Liver lipid profiles of female and male F344 rats across 1 to 8 weeks of treadmill endurance training

Adult F344 rats of both sexes, about six months old, either ran on a treadmill five days a week at roughly 70% of VO2max with progressively longer sessions, or were placed on a stationary treadmill as sedentary controls. Liver was collected after 1, 2, 4 or 8 weeks of training, and from sedentary controls at the 8-week point. Lipids were extracted with isopropanol and measured by reversed-phase LC-MS in positive ion mode.

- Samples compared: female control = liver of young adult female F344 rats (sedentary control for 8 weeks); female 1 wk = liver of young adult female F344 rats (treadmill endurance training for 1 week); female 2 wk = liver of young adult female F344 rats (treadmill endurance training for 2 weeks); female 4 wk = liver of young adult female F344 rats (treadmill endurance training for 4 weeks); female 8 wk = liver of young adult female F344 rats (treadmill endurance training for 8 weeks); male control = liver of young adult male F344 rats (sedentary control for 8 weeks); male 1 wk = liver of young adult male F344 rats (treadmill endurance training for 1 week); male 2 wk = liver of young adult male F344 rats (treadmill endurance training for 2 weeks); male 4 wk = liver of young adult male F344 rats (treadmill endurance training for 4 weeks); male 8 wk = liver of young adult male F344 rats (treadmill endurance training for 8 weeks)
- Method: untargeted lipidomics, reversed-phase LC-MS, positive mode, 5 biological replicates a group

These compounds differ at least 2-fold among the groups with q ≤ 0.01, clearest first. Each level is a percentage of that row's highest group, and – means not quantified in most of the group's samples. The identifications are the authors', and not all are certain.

name,female control,female 1 wk,female 2 wk,female 4 wk,female 8 wk,male control,male 1 wk,male 2 wk,male 4 wk,male 8 wk
TG 58:6,7,8,11,6,7,85,100,75,55,22
TG 18:0_20:4_22:6,13,17,23,13,10,86,83,100,73,25
TG 18:0_18:1_22:6,11,14,19,12,10,92,100,99,61,29
CE 18:1,9,12,11,10,10,100,58,85,47,18
HexCer 18:1;O2/24:0,84,84,100,75,82,20,23,20,19,22
TG 58:8,19,24,33,18,15,93,100,100,73,39
TG 58:9,17,22,27,16,15,99,94,93,100,29
Cer 18:0;O2/16:0,28,19,23,19,16,81,100,95,80,68
Cer 18:1;O2/16:0,28,29,34,27,25,88,100,91,92,92
TG 55:7,22,23,29,21,23,100,100,73,95,43
SM 34:0;O2,32,33,39,30,24,85,100,95,85,81
HexCer 18:1;O2/22:0,100,82,91,76,79,24,26,25,23,26
TG 55:4,10,12,20,8,12,79,100,79,42,28
TG 56:7,29,33,37,23,22,100,99,97,85,48
TG 58:10,25,33,34,20,17,84,89,100,87,26
TG 53:6,23,35,38,21,26,100,98,82,79,45
Coenzyme Q8,70,81,100,73,65,20,24,28,23,24
TG 18:2_18:2_20:4,23,30,34,19,19,100,89,92,93,39
SM 33:1;O2,38,39,43,40,34,80,88,100,73,88
PC 35:4,32,27,32,38,40,80,80,92,70,100
CE 18:2,27,25,35,26,29,90,75,100,70,43
DG 18:2_18:2,23,25,30,22,23,100,58,55,60,40
TG 16:0_18:2_22:6,26,31,37,27,26,87,100,90,92,39
TG 16:0_18:1_22:4,24,32,38,20,27,89,100,84,57,40
TG 58:5,23,30,36,21,23,90,100,87,60,37
CAR 13:1,67,61,100,82,72,23,37,49,25,22
PS 18:0_22:6,39,33,31,42,41,100,92,97,81,70
SM 36:2;O2,81,84,100,84,70,28,29,34,25,29
DG 18:1_18:2,20,26,33,20,25,100,62,44,49,36
TG 51:4,32,37,40,24,34,91,100,82,74,51
TG 57:4,22,26,26,18,25,75,100,57,54,32
DG 18:0_22:6,88,87,100,54,44,46,34,46,21,28
PI 36:3,32,25,16,39,47,78,53,69,85,100
DG 18:2_20:1,29,29,31,27,37,100,95,70,56,47
CAR 5:0,76,68,100,72,73,29,32,39,29,29
PI 16:0_20:4,31,29,28,47,37,95,80,100,78,88
CAR 20:4,58,64,82,34,9,32,82,100,27,25
SM 42:0;O2,36,48,69,39,32,76,100,100,76,88
TG 55:3,18,27,29,15,24,82,100,71,48,26
TG 55:6,28,31,48,29,36,100,91,65,97,52
TG 54:8,36,50,42,30,33,100,97,69,95,48
TG 55:5,37,49,51,27,35,100,99,81,73,51
TG 51:5,33,40,46,24,34,98,100,70,75,43
DG 18:2_18:3,31,32,36,30,32,100,71,53,82,43
PC 31:1,26,15,17,26,39,33,34,30,34,100
PI 18:0_20:3,53,27,30,66,61,93,65,88,85,100
CE 22:6,37,46,59,38,39,78,100,86,83,33
PC 32:2,39,27,30,37,43,54,61,61,58,100
PI 18:1_20:4,39,29,32,45,39,95,69,100,99,100
PC 34:4,42,32,38,43,51,74,78,74,69,100
TG 54:6,30,37,48,27,32,99,100,90,95,47
SM 34:1;O2,52,53,63,52,44,86,92,100,82,90
TG 18:2_18:2_18:2,32,42,50,23,29,91,100,67,93,39
TG 18:1_18:2_18:2,39,34,43,25,28,75,93,100,88,41
TG 54:7,46,55,49,30,40,100,99,64,93,49
TG 16:1_18:2_18:2,42,45,38,21,30,100,96,65,57,42
TG 16:1_16:1_18:2,43,41,30,23,38,99,100,71,79,57
DG 18:1_22:6,35,28,34,32,28,100,63,73,62,32
SiE 20:4,49,42,62,42,37,100,87,93,68,42
DG 16:0_18:2,41,43,50,36,47,100,76,68,62,52
SM 41:0;O2,42,50,63,46,42,83,100,87,83,96
DG 18:1_20:4,52,42,50,41,36,100,64,66,54,47
TG 58:11,40,43,47,39,31,96,89,89,100,39
CAR 12:1,70,98,97,100,61,27,50,73,34,37
TG 53:3,33,37,42,24,33,80,100,86,63,45
PC 42:8,58,39,43,54,47,100,91,90,82,63
CAR 4:0;OH,76,85,100,57,44,34,32,38,27,25
Glycocholic acid,73,70,74,68,100,27,10,25,5,23
PE O-18:2/22:6,90,79,100,89,72,50,60,61,52,47
CAR 17:1,72,83,100,88,68,26,57,79,39,33
TG 18:0_18:0_20:4,39,54,62,30,31,84,100,71,51,36
TG 58:4,37,44,48,29,38,79,100,97,83,45
SM 43:1;O2,35,42,61,38,30,75,88,100,63,70
TG 51:3,45,48,47,28,47,98,100,81,73,49
TG 56:6,19,25,33,20,21,86,100,89,64,42
TG 56:4,38,44,45,36,40,100,94,99,82,47
TG 56:3,29,32,34,23,31,76,100,70,42,31
CAR 3:0,86,73,100,59,68,34,41,62,39,41
TG 49:2,31,31,30,19,40,100,96,56,60,36
PC O-40:7,72,75,100,82,58,53,58,57,45,36
TG 54:5,55,71,76,38,45,92,100,75,68,47
SM 44:3;O2,83,75,100,88,84,52,54,66,44,49
TG 16:0_18:1_22:6,44,48,48,40,46,94,100,89,89,53
TG 18:2_18:2_18:3,37,43,44,29,37,86,100,65,88,44
TG 15:0_16:0_18:0 or TG 16:0_16:0_17:1 or TG 16:0_16:1_17:0,31,30,27,16,41,100,91,52,45,31
CAR 20:1,63,64,100,45,31,29,53,62,27,17
PC O-30:0,91,79,94,99,100,56,53,55,54,44
CAR 13:0,59,100,85,75,48,33,52,59,36,33
TG 52:7,41,47,44,28,30,100,85,48,76,46
TG 16:1_18:1_18:2,60,58,65,42,58,100,97,78,78,60
CAR 14:1,46,84,100,65,37,29,36,84,25,25
TG 51:2,33,36,39,21,41,100,95,62,50,38
PC 37:3,55,43,41,55,70,74,75,80,73,100
DG 18:1_18:1,43,41,46,29,44,100,68,61,56,46
PC 35:3,42,42,40,50,55,55,59,69,72,100
Carnitine,96,87,100,94,73,61,53,59,46,46
TG 17:1_18:2_18:2,43,47,50,33,43,100,97,83,79,54
PI 18:0_22:6,56,36,46,67,55,100,78,88,73,62
PS 40:6,93,91,98,100,80,55,49,64,48,52
PC 35:2,49,51,55,52,56,70,77,82,70,100
PC 34:3,88,80,97,92,100,53,58,61,46,86
PA 34:1,65,100,81,71,55,39,27,48,26,40
TG 52:6,54,71,62,33,47,100,97,65,72,47
TG 49:3,38,39,27,21,47,100,87,51,68,40
Cer 18:1;O2/25:1,66,47,68,57,62,89,84,100,85,99
TG 18:2_18:3_20:5,40,33,43,36,31,85,76,67,100,44
PC 33:1,49,43,47,52,61,56,59,58,51,100
PC 40:5,70,84,100,66,67,52,64,67,40,45
PC 30:1,39,17,21,25,50,28,30,25,30,100
CAR 26:1,57,92,100,79,68,40,67,68,48,43
TG 18:1_18:1_19:0,20,25,31,18,29,80,100,54,32,24
TG 58:3,31,46,44,27,36,67,100,77,55,46
TG 54:3,39,41,46,30,41,80,100,95,54,39
SM 44:1;O2,66,67,100,72,74,53,58,65,41,54
TG 18:1_18:1_18:2,42,47,49,34,41,86,96,100,72,45
CAR 18:2,34,56,60,43,19,29,56,100,54,30
CAR 18:0,67,74,100,43,23,34,59,68,28,27
Coenzyme Q9,63,87,100,79,59,42,47,54,38,50
PI 34:2,50,40,45,66,52,93,78,99,100,80
CAR 24:1,44,85,100,45,37,30,79,71,48,32
TG 53:4,39,53,54,34,45,78,69,100,80,61
CAR 6:0,64,51,68,64,100,24,36,45,34,23
PC 36:5,55,40,42,57,70,68,68,68,69,100
DG 18:2_20:4,46,45,57,45,34,100,67,64,56,52
TG 58:1,47,57,62,33,52,78,100,73,70,68
TG 16:0_16:0_22:6,33,40,42,30,32,84,100,66,81,34
PC 32:1,46,37,34,44,67,44,45,42,45,100
Cer 18:0;O2/24:1,58,67,86,40,37,88,89,100,82,71
CAR 16:0,54,60,68,48,29,36,68,100,50,41
TG 48:3,57,49,30,18,52,100,98,49,67,48
TG 60:3,34,45,46,27,41,67,100,72,65,39
PI 18:0_22:5,55,41,41,60,50,100,66,72,63,65
TG 16:0_18:2_20:4,55,72,77,40,43,92,100,85,79,52
TG 60:4,31,42,47,35,37,70,100,93,54,53
SM 41:2;O2,92,78,90,100,84,55,55,59,47,61
TG 53:2,41,49,50,31,53,89,100,79,50,40
CAR 16:2,33,71,67,65,42,23,55,100,38,39
TG 51:1,44,45,51,25,50,83,100,65,48,37
CAR 18:1,54,64,76,52,29,38,66,100,49,39
CAR 19:0,61,60,100,40,25,31,50,67,29,23
CAR 18:0;O,55,65,77,53,30,39,67,100,49,40
PC 41:3,78,50,72,100,79,41,50,56,49,49
TG 53:1,33,47,38,20,43,62,100,56,41,36
CAR 18:1;O,47,69,100,45,34,47,52,66,30,80
CAR 14:0,40,76,72,73,45,28,48,100,45,30
CAR 20:2,52,67,86,54,32,42,72,100,49,26
TG 58:2,35,57,59,34,49,67,100,63,67,53
PC 42:9,58,29,35,83,100,66,70,78,88,80
CAR 8:0,76,69,100,96,80,37,67,100,47,48
PC 38:7,76,35,45,63,65,75,69,87,78,100
DG 16:0_18:1,48,46,52,39,57,100,69,65,63,48
TG 16:0_16:0_17:0 or TG 15:0_16:0_18:0 or TG 14:0_16:0_19:0,26,40,28,20,52,56,100,42,43,34
CAR 12:0,59,100,75,77,58,32,58,90,39,38
CAR 17:0,70,69,100,60,30,58,87,87,61,50
CAR 16:1,63,89,84,75,49,33,63,100,50,45
TG 16:0_16:1_18:1 or TG 14:0_18:1_18:1,55,50,47,36,64,92,100,65,71,51
TG 54:4,45,49,58,40,45,94,100,83,87,53
PC 33:3,48,39,48,57,62,44,57,52,38,100
CAR 4:0,74,61,65,71,100,33,43,56,44,40
TG 54:2,44,50,53,35,50,75,100,72,46,38
CAR 14:2,50,100,73,74,41,34,41,39,31,29
DG 16:0_16:1,47,38,41,31,58,100,62,47,51,44
CAR 18:3,53,73,83,63,41,31,63,100,59,48
TG 50:3,63,50,41,35,66,100,84,55,67,50
CAR 15:0,72,69,97,63,46,44,74,100,46,41
PE 38:5,34,31,37,39,43,60,61,73,57,100
TG 16:0_16:0_18:1,56,51,50,37,66,93,100,66,64,50
PC O-36:1,71,82,100,82,71,67,64,69,46,59
TG 56:2,47,48,56,38,52,77,100,80,54,43
PC O-40:6,82,70,100,86,67,58,68,68,60,43
Cer 18:1;O2/18:0,83,66,81,100,50,46,57,48,38,40
Glycerophosphocholine,38,32,38,36,37,45,40,40,34,100
TG 50:5,64,77,53,48,71,95,100,64,100,67

The sexes differ far more than the training time points do: triglycerides carrying long polyunsaturated chains such as 22:6 and 20:4, along with cholesteryl esters 18:1 and 18:2, are higher in male liver, whereas hexosylceramides with very-long 22:0 and 24:0 chains are higher in female liver. In males, many of these triglycerides are lower after 8 weeks of training than in sedentary controls, for example TG 18:0_20:4_22:6 at 25% against 86%. Each sex has only one sedentary group, collected alongside the 8-week trainees, so the earlier training points are compared against controls that were sampled at a different time.